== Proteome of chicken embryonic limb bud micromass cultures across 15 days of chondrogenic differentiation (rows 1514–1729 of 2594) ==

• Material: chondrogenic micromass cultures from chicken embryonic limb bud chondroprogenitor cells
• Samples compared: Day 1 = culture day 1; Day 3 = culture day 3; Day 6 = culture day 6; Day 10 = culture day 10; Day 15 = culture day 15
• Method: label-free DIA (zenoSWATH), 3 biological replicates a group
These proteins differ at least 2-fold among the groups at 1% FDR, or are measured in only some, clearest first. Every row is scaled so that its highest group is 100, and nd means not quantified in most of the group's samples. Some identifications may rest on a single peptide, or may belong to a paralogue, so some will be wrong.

• COPG1 – Coatomer subunit gamma [Day 1 = 50, Day 3 = 67, Day 6 = 100, Day 10 = 95, Day 15 = 94]
• RCJMB04_9g9 – HAUS6_N domain-containing protein [Day 1 = 100, Day 3 = 27, Day 6 = nd, Day 10 = nd, Day 15 = nd]
• PNPO – Pyridoxal 5'-phosphate synthase [Day 1 = 34, Day 3 = 80, Day 6 = 79, Day 10 = 100, Day 15 = 63]
• LOC107056305 – DNA-directed RNA polymerase [Day 1 = 100, Day 3 = 60, Day 6 = 50, Day 10 = 42, Day 15 = 42]
• PRTFDC1 – Hypoxanthine phosphoribosyltransferase [Day 1 = 22, Day 3 = 57, Day 6 = 73, Day 10 = 100, Day 15 = 87]
• KIAA0196 – WASH complex subunit 5 [Day 1 = 43, Day 3 = 68, Day 6 = 84, Day 10 = 89, Day 15 = 100]
• AGBL4 – Peptidase_M14 domain-containing protein [Day 1 = 100, Day 3 = nd, Day 6 = nd, Day 10 = 44, Day 15 = nd]
• CLIP2 – Uncharacterized protein [Day 1 = 100, Day 3 = 53, Day 6 = 40, Day 10 = 77, Day 15 = 64]
• NSRP1 – Coiled-coil domain-containing protein 55 [Day 1 = 100, Day 3 = 35, Day 6 = nd, Day 10 = 59, Day 15 = 80]
• CTU2 – Cytoplasmic tRNA 2-thiolation protein 2 [Day 1 = 100, Day 3 = 68, Day 6 = 53, Day 10 = 42, Day 15 = 31]
• LRPAP1 – Uncharacterized protein [Day 1 = 48, Day 3 = 53, Day 6 = 57, Day 10 = 91, Day 15 = 100]
• CDH11 – Cadherin-11 [Day 1 = 100, Day 3 = 28, Day 6 = 17, Day 10 = 19, Day 15 = nd]
• MSRA – Peptide-methionine (S)-S-oxide reductase [Day 1 = 29, Day 3 = 53, Day 6 = 69, Day 10 = 100, Day 15 = 99]
• A0A1D5PN47 – Histone deacetylase 10 [Day 1 = 100, Day 3 = 49, Day 6 = 60, Day 10 = 24, Day 15 = 36]
• GCDH – Uncharacterized protein [Day 1 = 47, Day 3 = 72, Day 6 = 100, Day 10 = 74, Day 15 = 57]
• ITGAV – Integrin alpha-V [Day 1 = 47, Day 3 = 70, Day 6 = 99, Day 10 = 76, Day 15 = 100]
• KDM1A – Lysine-specific histone demethylase [Day 1 = 100, Day 3 = 87, Day 6 = 60, Day 10 = 57, Day 15 = 44]
• EDC3 – Enhancer of mRNA-decapping protein 3 [Day 1 = 100, Day 3 = 52, Day 6 = 42, Day 10 = 49, Day 15 = 39]
• HOOK3 – Calponin-homology (CH) domain-containing protein [Day 1 = 35, Day 3 = 50, Day 6 = 56, Day 10 = 80, Day 15 = 100]
• ZNF687 – Uncharacterized protein [Day 1 = 100, Day 3 = 94, Day 6 = 70, Day 10 = 38, Day 15 = 35]
• CHMP1B – Charged multivesicular body protein 1b [Day 1 = 77, Day 3 = 61, Day 6 = 43, Day 10 = 100, Day 15 = 99]
• HAUS2 – Uncharacterized protein [Day 1 = 100, Day 3 = 22, Day 6 = nd, Day 10 = nd, Day 15 = 22]
• SON – Uncharacterized protein [Day 1 = 100, Day 3 = 59, Day 6 = 19, Day 10 = 58, Day 15 = 34]
• FBN1 – Uncharacterized protein [Day 1 = 68, Day 3 = 83, Day 6 = 100, Day 10 = 77, Day 15 = 34]
• WASHC4 – Uncharacterized protein [Day 1 = 38, Day 3 = 63, Day 6 = 80, Day 10 = 99, Day 15 = 100]
• RCJMB04_11a23 – small monomeric GTPase [Day 1 = 46, Day 3 = 72, Day 6 = 82, Day 10 = 100, Day 15 = 94]
• MTHFD1 – C-1-tetrahydrofolate synthase, cytoplasmic [Day 1 = 100, Day 3 = 64, Day 6 = 43, Day 10 = 46, Day 15 = 54]
• SSBP3 – Single-stranded DNA-binding protein 3 [Day 1 = 100, Day 3 = 34, Day 6 = 22, Day 10 = nd, Day 15 = nd]
• HNRNPA3 – Uncharacterized protein [Day 1 = 100, Day 3 = 45, Day 6 = 71, Day 10 = 44, Day 15 = 39]
• SNRPA1 – LRRcap domain-containing protein [Day 1 = 100, Day 3 = 35, Day 6 = 29, Day 10 = 37, Day 15 = 34]
• AQR – Uncharacterized protein [Day 1 = 100, Day 3 = 84, Day 6 = 67, Day 10 = 60, Day 15 = 47]
• OSBPL5 – Oxysterol-binding protein [Day 1 = 55, Day 3 = 100, Day 6 = 65, Day 10 = 47, Day 15 = 43]
• E1C0V8 – Uncharacterized protein [Day 1 = 96, Day 3 = 56, Day 6 = 47, Day 10 = 100, Day 15 = nd]
• RUVBL1 – RuvB-like helicase [Day 1 = 100, Day 3 = 63, Day 6 = 69, Day 10 = 54, Day 15 = 47]
• DAPK3 – Protein kinase domain-containing protein [Day 1 = 100, Day 3 = 39, Day 6 = 32, Day 10 = 51, Day 15 = 61]
• FUT13 – Peptide-O-fucosyltransferase [Day 1 = 39, Day 3 = 64, Day 6 = 95, Day 10 = 85, Day 15 = 100]
• LLGL1 – Uncharacterized protein [Day 1 = 95, Day 3 = 100, Day 6 = 85, Day 10 = 61, Day 15 = 49]
• EPS15L1 – Uncharacterized protein [Day 1 = 100, Day 3 = 40, Day 6 = 52, Day 10 = 46, Day 15 = 63]
• SUPT6H – Transcription elongation factor spt6 [Day 1 = 100, Day 3 = 88, Day 6 = 65, Day 10 = 60, Day 15 = 46]
• TMEM38B – Uncharacterized protein [Day 1 = 39, Day 3 = 65, Day 6 = 85, Day 10 = 98, Day 15 = 100]
• CCDC12 – Uncharacterized protein [Day 1 = 100, Day 3 = 21, Day 6 = 25, Day 10 = 38, Day 15 = 28]
• RCJMB04_21b8 – Signal recognition particle subunit SRP68 [Day 1 = 49, Day 3 = 62, Day 6 = 46, Day 10 = 81, Day 15 = 100]
• MIA3 – SH3 domain-containing protein [Day 1 = 100, Day 3 = 39, Day 6 = 43, Day 10 = 53, Day 15 = 57]
• ABCC1 – Uncharacterized protein [Day 1 = 32, Day 3 = 35, Day 6 = 78, Day 10 = 89, Day 15 = 100]
• INTS6L – VWFA domain-containing protein [Day 1 = 100, Day 3 = 56, Day 6 = 23, Day 10 = nd, Day 15 = nd]
• DHX33 – Uncharacterized protein [Day 1 = 100, Day 3 = 59, Day 6 = 53, Day 10 = 25, Day 15 = 30]
• NDC1 – Nucleoporin NDC1 [Day 1 = 100, Day 3 = 49, Day 6 = 41, Day 10 = 52, Day 15 = 27]
• LOC424109 – Uncharacterized protein [Day 1 = 35, Day 3 = 37, Day 6 = 64, Day 10 = 60, Day 15 = 100]
• TSTD1 – Uncharacterized protein [Day 1 = 100, Day 3 = 29, Day 6 = nd, Day 10 = 30, Day 15 = nd]
• POU2F1 – POU domain protein [Day 1 = 100, Day 3 = 44, Day 6 = 22, Day 10 = 36, Day 15 = 27]
• POLR2E – DNA-directed RNA polymerase II subunit E [Day 1 = 100, Day 3 = 60, Day 6 = 46, Day 10 = 44, Day 15 = 46]
• PSIP1 – Lens epithelium-derived growth factor [Day 1 = 100, Day 3 = 31, Day 6 = nd, Day 10 = nd, Day 15 = nd]
• KLHL41 – BTB domain-containing protein [Day 1 = 35, Day 3 = 100, Day 6 = 53, Day 10 = 56, Day 15 = nd]
• SH3GLB1 – Endophilin-B1 [Day 1 = 100, Day 3 = 67, Day 6 = 30, Day 10 = 75, Day 15 = 79]
• Q9DEG4 – Nebulin [Day 1 = 23, Day 3 = 100, Day 6 = 28, Day 10 = 42, Day 15 = nd]
• PDAP1 – PP28 domain-containing protein [Day 1 = 76, Day 3 = 73, Day 6 = 45, Day 10 = 79, Day 15 = 100]
• DNAJC17 – J domain-containing protein [Day 1 = 78, Day 3 = 100, Day 6 = 57, Day 10 = 49, Day 15 = 33]
• ZC3H7B – Uncharacterized protein [Day 1 = 100, Day 3 = 74, Day 6 = 60, Day 10 = 25, Day 15 = nd]
• TNNT1 – Uncharacterized protein [Day 1 = 29, Day 3 = 100, Day 6 = 50, Day 10 = nd, Day 15 = nd]
• CZH9orf64 – Queuosine salvage protein [Day 1 = 46, Day 3 = 55, Day 6 = 70, Day 10 = 73, Day 15 = 100]
• Nnf1/PMF1 – Nnf1 protein [Day 1 = 100, Day 3 = 64, Day 6 = 18, Day 10 = 45, Day 15 = nd]
• MTM1 – Myotubularin [Day 1 = 42, Day 3 = 81, Day 6 = 97, Day 10 = 100, Day 15 = 81]
• O42134 – Calcium-activated neutral proteinase small subunit [Day 1 = 82, Day 3 = 51, Day 6 = 37, Day 10 = 71, Day 15 = 100]
• RBMS2 – Uncharacterized protein [Day 1 = 100, Day 3 = 26, Day 6 = 93, Day 10 = nd, Day 15 = nd]
• FRZB – Frizzled-related protein 1 [Day 1 = 30, Day 3 = 69, Day 6 = 100, Day 10 = 85, Day 15 = 58]
• ZFHX3 – Uncharacterized protein [Day 1 = 100, Day 3 = 91, Day 6 = 27, Day 10 = nd, Day 15 = nd]
• NDUFS1 – NADH-ubiquinone oxidoreductase 75 kDa subunit, mitochondrial [Day 1 = 100, Day 3 = 84, Day 6 = 65, Day 10 = 63, Day 15 = 48]
• AS3MT – Methyltranfer_dom domain-containing protein [Day 1 = 32, Day 3 = 68, Day 6 = 91, Day 10 = 100, Day 15 = 72]
• VILL – Villin-1 [Day 1 = 47, Day 3 = 95, Day 6 = 93, Day 10 = 100, Day 15 = 60]
• SMNDC1 – Tudor domain-containing protein [Day 1 = 100, Day 3 = 38, Day 6 = 31, Day 10 = 49, Day 15 = 49]
• ATP1B3 – Sodium/potassium-transporting ATPase subunit beta [Day 1 = 49, Day 3 = 56, Day 6 = 82, Day 10 = 93, Day 15 = 100]
• GSS – Glutathione synthetase [Day 1 = 47, Day 3 = 83, Day 6 = 100, Day 10 = 72, Day 15 = 63]
• TMEM120A – Uncharacterized protein [Day 1 = 35, Day 3 = 57, Day 6 = 77, Day 10 = 96, Day 15 = 100]
• GALNT11 – Polypeptide N-acetylgalactosaminyltransferase [Day 1 = 24, Day 3 = nd, Day 6 = 69, Day 10 = 100, Day 15 = 71]
• MAD2L1 – HORMA domain-containing protein [Day 1 = 100, Day 3 = 82, Day 6 = 48, Day 10 = 50, Day 15 = 39]
• MDN1 – Midasin [Day 1 = 100, Day 3 = 76, Day 6 = 52, Day 10 = 48, Day 15 = 50]
• PUM1 – Pumilio homolog 1 [Day 1 = 100, Day 3 = 77, Day 6 = 44, Day 10 = 66, Day 15 = 49]
• PLVAP – Uncharacterized protein [Day 1 = 23, Day 3 = nd, Day 6 = 56, Day 10 = 94, Day 15 = 100]
• EPHB2 – Receptor protein-tyrosine kinase [Day 1 = 73, Day 3 = 100, Day 6 = 78, Day 10 = 47, Day 15 = 37]
• CHM – Uncharacterized protein [Day 1 = 48, Day 3 = 81, Day 6 = 83, Day 10 = 95, Day 15 = 100]
• SEPSECS – O-phosphoseryl-tRNA(Sec) selenium transferase [Day 1 = 37, Day 3 = 88, Day 6 = 100, Day 10 = 52, Day 15 = 63]
• FNTA – Uncharacterized protein [Day 1 = 48, Day 3 = 72, Day 6 = 83, Day 10 = 86, Day 15 = 100]
• HMGN1 – Uncharacterized protein [Day 1 = 100, Day 3 = 35, Day 6 = 63, Day 10 = 22, Day 15 = 30]
• A0A3Q2TYW1 – Uncharacterized protein [Day 1 = 38, Day 3 = 18, Day 6 = 35, Day 10 = 46, Day 15 = 100]
• MTMR1 – Phosphatidylinositol-3,5-bisphosphate 3-phosphatase [Day 1 = 69, Day 3 = 100, Day 6 = 97, Day 10 = 50, Day 15 = 43]
• LPAR1 – Lysophosphatidic acid receptor 1 [Day 1 = 52, Day 3 = 73, Day 6 = 100, Day 10 = 34, Day 15 = 31]
• Q90796 – Fibrillar collagen NC1 domain-containing protein [Day 1 = 27, Day 3 = 63, Day 6 = 100, Day 10 = 88, Day 15 = 71]
• B0LY48 – Calbindin [Day 1 = nd, Day 3 = 44, Day 6 = 100, Day 10 = 57, Day 15 = 32]
• SSBP1 – Uncharacterized protein [Day 1 = 48, Day 3 = 66, Day 6 = 67, Day 10 = 79, Day 15 = 100]
• PPME1 – Protein phosphatase methylesterase 1 [Day 1 = 100, Day 3 = 75, Day 6 = 59, Day 10 = 51, Day 15 = 37]
• INTS3 – Uncharacterized protein [Day 1 = 79, Day 3 = 100, Day 6 = 85, Day 10 = 48, Day 15 = 42]
• RCJMB04_4l20 – t-SNARE coiled-coil homology domain-containing protein [Day 1 = 100, Day 3 = 26, Day 6 = nd, Day 10 = 49, Day 15 = nd]
• ROCK1 – Rho-associated protein kinase 2 [Day 1 = 43, Day 3 = 69, Day 6 = 80, Day 10 = 89, Day 15 = 100]
• PLEKHO2 – PH domain-containing protein [Day 1 = 24, Day 3 = 36, Day 6 = 62, Day 10 = 100, Day 15 = 48]
• PARS2 – Prolyl-tRNA synthetase [Day 1 = 69, Day 3 = 49, Day 6 = 100, Day 10 = 40, Day 15 = 40]
• SH3GLB2 – Endophilin-B2 [Day 1 = 46, Day 3 = 85, Day 6 = 27, Day 10 = 100, Day 15 = 70]
• EEF1D – Uncharacterized protein [Day 1 = 62, Day 3 = 65, Day 6 = 45, Day 10 = 75, Day 15 = 100]
• RNF170 – E3 ubiquitin-protein ligase RNF170 [Day 1 = 89, Day 3 = 100, Day 6 = 98, Day 10 = 43, Day 15 = 39]
• ASPH – Asp-B-Hydro_N domain-containing protein [Day 1 = 89, Day 3 = 44, Day 6 = 37, Day 10 = 85, Day 15 = 100]
• PLEKHF1 – Uncharacterized protein [Day 1 = 43, Day 3 = 47, Day 6 = 59, Day 10 = 84, Day 15 = 100]
• TLE3 – Uncharacterized protein [Day 1 = 81, Day 3 = 100, Day 6 = 46, Day 10 = 29, Day 15 = nd]
• ILKAP – PPM-type phosphatase domain-containing protein [Day 1 = 93, Day 3 = 100, Day 6 = 75, Day 10 = 61, Day 15 = 47]
• F1NFY9 – Uncharacterized protein [Day 1 = 32, Day 3 = 48, Day 6 = 56, Day 10 = 95, Day 15 = 100]
• RBM24 – RNA-binding protein 24 [Day 1 = 84, Day 3 = 100, Day 6 = 38, Day 10 = 44, Day 15 = nd]
• MEX3D – RING-type domain-containing protein [Day 1 = 100, Day 3 = 33, Day 6 = nd, Day 10 = 26, Day 15 = nd]
• CTBP2 – Uncharacterized protein [Day 1 = 100, Day 3 = 71, Day 6 = 66, Day 10 = 58, Day 15 = 49]
• KLHL40 – BTB domain-containing protein [Day 1 = 43, Day 3 = 100, Day 6 = 39, Day 10 = 39, Day 15 = nd]
• AHNAK2 – PDZ domain-containing protein [Day 1 = 100, Day 3 = nd, Day 6 = nd, Day 10 = 37, Day 15 = 31]
• RAB30 – Uncharacterized protein [Day 1 = 46, Day 3 = 79, Day 6 = 86, Day 10 = 84, Day 15 = 100]
• NUDT5 – Nudix hydrolase domain-containing protein [Day 1 = 39, Day 3 = 46, Day 6 = 79, Day 10 = 100, Day 15 = 80]
• RASA3 – Uncharacterized protein [Day 1 = 100, Day 3 = 59, Day 6 = 60, Day 10 = 34, Day 15 = 34]
• BUD31 – Protein BUD31 homolog [Day 1 = 100, Day 3 = 65, Day 6 = 39, Day 10 = 66, Day 15 = 56]
• NKRF – Uncharacterized protein [Day 1 = 100, Day 3 = 43, Day 6 = 40, Day 10 = 32, Day 15 = 31]
• UTRN – Uncharacterized protein [Day 1 = 49, Day 3 = 48, Day 6 = 67, Day 10 = 100, Day 15 = 86]
• PDCD11 – Uncharacterized protein [Day 1 = 100, Day 3 = 62, Day 6 = 49, Day 10 = 49, Day 15 = 54]
• A0A3Q2TS15 – Uncharacterized protein [Day 1 = 36, Day 3 = 100, Day 6 = 48, Day 10 = 38, Day 15 = nd]
• SLC25A3 – Phosphate carrier protein, mitochondrial [Day 1 = 49, Day 3 = 59, Day 6 = 76, Day 10 = 76, Day 15 = 100]
• LYAR – LIM zinc-binding domain-containing protein [Day 1 = 100, Day 3 = 47, Day 6 = 46, Day 10 = 60, Day 15 = 60]
• TSPO – Uncharacterized protein [Day 1 = 46, Day 3 = 71, Day 6 = 78, Day 10 = 100, Day 15 = 97]
• AHCTF1 – Uncharacterized protein [Day 1 = 100, Day 3 = 53, Day 6 = 41, Day 10 = 45, Day 15 = 45]
• HERC4 – HECT domain-containing protein [Day 1 = 100, Day 3 = 77, Day 6 = 58, Day 10 = 36, Day 15 = 41]
• RBM8A – RNA-binding protein 8A [Day 1 = 100, Day 3 = 97, Day 6 = 49, Day 10 = 70, Day 15 = 67]
• AIP – AH receptor-interacting protein [Day 1 = 100, Day 3 = 26, Day 6 = nd, Day 10 = 24, Day 15 = 18]
• CREBBP – Histone acetyltransferase [Day 1 = 100, Day 3 = 96, Day 6 = 75, Day 10 = 44, Day 15 = 29]
• HSD17B11 – Uncharacterized protein [Day 1 = 58, Day 3 = 43, Day 6 = 77, Day 10 = 100, Day 15 = 80]
• SUMF2 – FGE-sulfatase domain-containing protein [Day 1 = 37, Day 3 = 56, Day 6 = 95, Day 10 = 100, Day 15 = 84]
• FLOT1 – Flotillin [Day 1 = 41, Day 3 = 58, Day 6 = 87, Day 10 = 61, Day 15 = 100]
• B4GAL-T7 – Beta1,4-galactosyltransferase 7 [Day 1 = 44, Day 3 = 60, Day 6 = 95, Day 10 = 100, Day 15 = 84]
• M6PR – Uncharacterized protein [Day 1 = 25, Day 3 = 51, Day 6 = 56, Day 10 = 82, Day 15 = 100]
• NOL6 – Nucleolar protein 6 [Day 1 = 100, Day 3 = 61, Day 6 = 44, Day 10 = 45, Day 15 = 60]
• ZFX – Uncharacterized protein [Day 1 = 90, Day 3 = 100, Day 6 = 69, Day 10 = 35, Day 15 = 36]
• DDX23 – RNA helicase [Day 1 = 100, Day 3 = 77, Day 6 = 66, Day 10 = 62, Day 15 = 48]
• Q7LZ18 – Fibronectin receptor alpha chain [Day 1 = 85, Day 3 = 100, Day 6 = 38, Day 10 = 86, Day 15 = 87]
• GALK2 – Uncharacterized protein [Day 1 = 32, Day 3 = 78, Day 6 = 100, Day 10 = 76, Day 15 = 87]
• CPPED1 – Calcineurin-like phosphoesterase domain-containing protein 1 [Day 1 = 46, Day 3 = 98, Day 6 = 100, Day 10 = 75, Day 15 = 66]
• MMP15 – ZnMc domain-containing protein [Day 1 = 89, Day 3 = 100, Day 6 = 94, Day 10 = 79, Day 15 = 40]
• TP53BP1 – Uncharacterized protein [Day 1 = 100, Day 3 = 59, Day 6 = 35, Day 10 = 33, Day 15 = nd]
• VPS26A – Uncharacterized protein [Day 1 = 34, Day 3 = 66, Day 6 = 74, Day 10 = 75, Day 15 = 100]
• TPRKB – Uncharacterized protein [Day 1 = 100, Day 3 = 38, Day 6 = 39, Day 10 = 34, Day 15 = 34]
• TMEM209 – Transmembrane protein 209 [Day 1 = 100, Day 3 = 29, Day 6 = 24, Day 10 = 18, Day 15 = nd]
• LGALS8 – Galectin [Day 1 = 41, Day 3 = 26, Day 6 = 50, Day 10 = 78, Day 15 = 100]
• TFG – PB1 domain-containing protein [Day 1 = 48, Day 3 = 62, Day 6 = 75, Day 10 = 90, Day 15 = 100]
• HIP1 – Uncharacterized protein [Day 1 = 47, Day 3 = 63, Day 6 = 70, Day 10 = 89, Day 15 = 100]
• EMC2 – ER membrane protein complex subunit 2 [Day 1 = 49, Day 3 = 59, Day 6 = 68, Day 10 = 87, Day 15 = 100]
• CELF1 – CUGBP Elav-like family member 1 [Day 1 = 100, Day 3 = 66, Day 6 = 59, Day 10 = 47, Day 15 = 51]
• POLR1B – DNA-directed RNA polymerase subunit beta [Day 1 = 100, Day 3 = 75, Day 6 = 53, Day 10 = 44, Day 15 = 45]
• GCC1 – GRIP domain-containing protein [Day 1 = 41, Day 3 = 42, Day 6 = 47, Day 10 = 73, Day 15 = 100]
• GLYR1 – Glyoxylate reductase 1 homolog [Day 1 = 100, Day 3 = 84, Day 6 = 64, Day 10 = 57, Day 15 = 48]
• SAMD4A – SAM domain-containing protein [Day 1 = 100, Day 3 = nd, Day 6 = 26, Day 10 = nd, Day 15 = nd]
• UBE2O – UBC core domain-containing protein [Day 1 = 90, Day 3 = 100, Day 6 = 74, Day 10 = 55, Day 15 = 49]
• HADH – Uncharacterized protein [Day 1 = 100, Day 3 = 50, Day 6 = 100, Day 10 = 77, Day 15 = 93]
• YTHDF2 – YTH domain-containing protein [Day 1 = 100, Day 3 = 72, Day 6 = 40, Day 10 = 34, Day 15 = 38]
• MRPS14 – Uncharacterized protein [Day 1 = 100, Day 3 = 51, Day 6 = 23, Day 10 = 53, Day 15 = 35]
• CERS2 – Uncharacterized protein [Day 1 = 63, Day 3 = 69, Day 6 = 48, Day 10 = 100, Day 15 = 95]
• RARS2 – Arginyl-tRNA synthetase [Day 1 = 100, Day 3 = 66, Day 6 = 59, Day 10 = 59, Day 15 = 45]
• RTN4 – Reticulon [Day 1 = 100, Day 3 = 40, Day 6 = 32, Day 10 = 45, Day 15 = 44]
• EEA1 – Uncharacterized protein [Day 1 = 42, Day 3 = 37, Day 6 = 47, Day 10 = 79, Day 15 = 100]
• CENPO – Centromere protein O [Day 1 = 100, Day 3 = 70, Day 6 = 29, Day 10 = 30, Day 15 = nd]
• MRPS7 – 28S ribosomal protein S7, mitochondrial [Day 1 = 100, Day 3 = 44, Day 6 = 33, Day 10 = 49, Day 15 = 57]
• MMS19 – MMS19 nucleotide excision repair protein [Day 1 = 100, Day 3 = 67, Day 6 = 50, Day 10 = 41, Day 15 = 38]
• NSFL1C – NSFL1 cofactor p47 [Day 1 = 100, Day 3 = 48, Day 6 = 63, Day 10 = 55, Day 15 = 69]
• PYM1 – Mago-bind domain-containing protein [Day 1 = 100, Day 3 = 51, Day 6 = 29, Day 10 = 57, Day 15 = 47]
• CDS2 – Phosphatidate cytidylyltransferase [Day 1 = 43, Day 3 = 73, Day 6 = 74, Day 10 = 83, Day 15 = 100]
• SLC38A10 – Aa_trans domain-containing protein [Day 1 = 56, Day 3 = 35, Day 6 = 72, Day 10 = 100, Day 15 = 69]
• CEBPZ – CBF domain-containing protein [Day 1 = 100, Day 3 = 53, Day 6 = 45, Day 10 = 43, Day 15 = 42]
• F1P1M9 – SAFB like transcription modulator [Day 1 = 100, Day 3 = 76, Day 6 = 42, Day 10 = 70, Day 15 = 80]
• LOC107051197 – Brix domain-containing protein [Day 1 = 100, Day 3 = 64, Day 6 = 37, Day 10 = 44, Day 15 = 51]
• RCJMB04_8f10 – Protein kinase domain-containing protein [Day 1 = 35, Day 3 = 58, Day 6 = 57, Day 10 = 78, Day 15 = 100]
• ZC3H11B – Uncharacterized protein [Day 1 = 100, Day 3 = 46, Day 6 = 39, Day 10 = 55, Day 15 = 43]
• CCDC93 – Coiled-coil domain-containing protein 93 [Day 1 = 35, Day 3 = 48, Day 6 = 54, Day 10 = 70, Day 15 = 100]
• VTI1B – t-SNARE coiled-coil homology domain-containing protein [Day 1 = 100, Day 3 = 91, Day 6 = 32, Day 10 = 95, Day 15 = 84]
• ZDHHC20 – Palmitoyltransferase [Day 1 = 65, Day 3 = 54, Day 6 = 34, Day 10 = 90, Day 15 = 100]
• NAT8 – N-acetyltransferase domain-containing protein [Day 1 = 43, Day 3 = 62, Day 6 = 95, Day 10 = 100, Day 15 = 92]
• SORBS1 – Uncharacterized protein [Day 1 = 42, Day 3 = 70, Day 6 = 100, Day 10 = 71, Day 15 = 56]
• RFTN2 – Uncharacterized protein [Day 1 = 69, Day 3 = 95, Day 6 = 100, Day 10 = 77, Day 15 = 42]
• HECW2 – HECT-type E3 ubiquitin transferase [Day 1 = 46, Day 3 = 64, Day 6 = 50, Day 10 = 100, Day 15 = 38]
• DYNLT1 – Uncharacterized protein [Day 1 = 91, Day 3 = 100, Day 6 = 85, Day 10 = 58, Day 15 = 42]
• VASN – Uncharacterized protein [Day 1 = 45, Day 3 = 88, Day 6 = 100, Day 10 = 61, Day 15 = 36]
• COLGALT1 – Uncharacterized protein [Day 1 = 31, Day 3 = 38, Day 6 = 38, Day 10 = 100, Day 15 = 68]
• XPO6 – Importin N-terminal domain-containing protein [Day 1 = 100, Day 3 = 71, Day 6 = 56, Day 10 = 31, Day 15 = nd]
• SNX32 – Sorting nexin [Day 1 = 100, Day 3 = 47, Day 6 = 60, Day 10 = 71, Day 15 = 86]
• TTN – Connectin [Day 1 = 45, Day 3 = 100, Day 6 = 54, Day 10 = 59, Day 15 = 31]
• FIP1L1 – FIP1-like 1 protein [Day 1 = 100, Day 3 = 31, Day 6 = 49, Day 10 = 47, Day 15 = 67]
• MRPS21 – Uncharacterized protein [Day 1 = 100, Day 3 = 94, Day 6 = 40, Day 10 = 92, Day 15 = 53]
• AGFG1 – Arf-GAP domain-containing protein [Day 1 = 100, Day 3 = 47, Day 6 = 25, Day 10 = 83, Day 15 = 82]
• COCH – Cochlin [Day 1 = nd, Day 3 = nd, Day 6 = 24, Day 10 = 68, Day 15 = 100]
• GORASP2 – Uncharacterized protein [Day 1 = 55, Day 3 = 48, Day 6 = 93, Day 10 = 93, Day 15 = 100]
• GNB1 – WD_REPEATS_REGION domain-containing protein [Day 1 = 43, Day 3 = 79, Day 6 = 90, Day 10 = 82, Day 15 = 100]
• ZC3H18 – Uncharacterized protein [Day 1 = 100, Day 3 = 38, Day 6 = 37, Day 10 = 30, Day 15 = 44]
• HSD17B2 – Uncharacterized protein [Day 1 = 41, Day 3 = 66, Day 6 = 69, Day 10 = 100, Day 15 = 89]
• AHCYL2 – AdoHcyase_NAD domain-containing protein [Day 1 = 50, Day 3 = 97, Day 6 = 100, Day 10 = 94, Day 15 = 83]
• NDUFV3 – Complex I-9kD [Day 1 = 68, Day 3 = nd, Day 6 = 28, Day 10 = nd, Day 15 = 100]
• UTP18 – WD_REPEATS_REGION domain-containing protein [Day 1 = 100, Day 3 = 50, Day 6 = 40, Day 10 = 48, Day 15 = 42]
• DHX36 – RNA helicase [Day 1 = 100, Day 3 = 86, Day 6 = 58, Day 10 = 65, Day 15 = 44]
• MTA2 – Uncharacterized protein [Day 1 = 100, Day 3 = 59, Day 6 = 43, Day 10 = 32, Day 15 = nd]
• KDM3B – JmjC domain-containing protein [Day 1 = 100, Day 3 = 57, Day 6 = 51, Day 10 = 42, Day 15 = 35]
• HNRNPR – Uncharacterized protein [Day 1 = 100, Day 3 = 82, Day 6 = 39, Day 10 = 58, Day 15 = 56]
• TMA16 – Translation machinery-associated protein 16 [Day 1 = 86, Day 3 = 100, Day 6 = 18, Day 10 = 38, Day 15 = nd]
• EHD3 – Uncharacterized protein [Day 1 = 70, Day 3 = 48, Day 6 = 62, Day 10 = 85, Day 15 = 100]
• SAP130 – Histone deacetylase complex subunit SAP130 [Day 1 = 100, Day 3 = 54, Day 6 = 43, Day 10 = 44, Day 15 = 36]
• GLRX3 – Uncharacterized protein [Day 1 = 100, Day 3 = 66, Day 6 = 71, Day 10 = 48, Day 15 = 47]
• THOC1 – Death domain-containing protein [Day 1 = 100, Day 3 = 60, Day 6 = 48, Day 10 = 56, Day 15 = 47]
• DMRT3 – DM domain-containing protein [Day 1 = 81, Day 3 = 100, Day 6 = 39, Day 10 = 26, Day 15 = nd]
• PRKCD – Protein kinase C delta type [Day 1 = 43, Day 3 = 76, Day 6 = 100, Day 10 = 65, Day 15 = 62]
• ATXN2L – LsmAD domain-containing protein [Day 1 = 100, Day 3 = 42, Day 6 = 46, Day 10 = 53, Day 15 = 43]
• CLPTM1L – Cleft lip and palate transmembrane protein 1-like protein [Day 1 = 43, Day 3 = 60, Day 6 = 89, Day 10 = 88, Day 15 = 100]
• Q7T0B7 – Macrophage migration inhibitory factor [Day 1 = 36, Day 3 = 85, Day 6 = 92, Day 10 = 88, Day 15 = 100]
• UBTF – Uncharacterized protein [Day 1 = 100, Day 3 = 88, Day 6 = 73, Day 10 = 52, Day 15 = 50]
• LOC101748851 – Serine/threonine-protein phosphatase [Day 1 = 47, Day 3 = 82, Day 6 = 100, Day 10 = 86, Day 15 = 77]
• EXOSC8 – Ribosomal RNA-processing protein 43 [Day 1 = 100, Day 3 = 42, Day 6 = 34, Day 10 = 38, Day 15 = 35]
• MAT2B – Methionine adenosyltransferase 2 subunit beta [Day 1 = 44, Day 3 = 76, Day 6 = 100, Day 10 = 61, Day 15 = 75]
• NDUFA6 – NADH dehydrogenase [ubiquinone] 1 alpha subcomplex subunit 6 [Day 1 = 100, Day 3 = 56, Day 6 = 68, Day 10 = 51, Day 15 = 44]
• TMED5 – GOLD domain-containing protein [Day 1 = 47, Day 3 = 45, Day 6 = 52, Day 10 = 84, Day 15 = 100]
• A0A3Q2UAZ7 – LAM_G_DOMAIN domain-containing protein [Day 1 = 41, Day 3 = 62, Day 6 = 78, Day 10 = 92, Day 15 = 100]
• RNASET2 – Uncharacterized protein [Day 1 = 32, Day 3 = 44, Day 6 = 76, Day 10 = 57, Day 15 = 100]
• LOC107050474 – Uncharacterized protein [Day 1 = 100, Day 3 = 76, Day 6 = 53, Day 10 = 57, Day 15 = 41]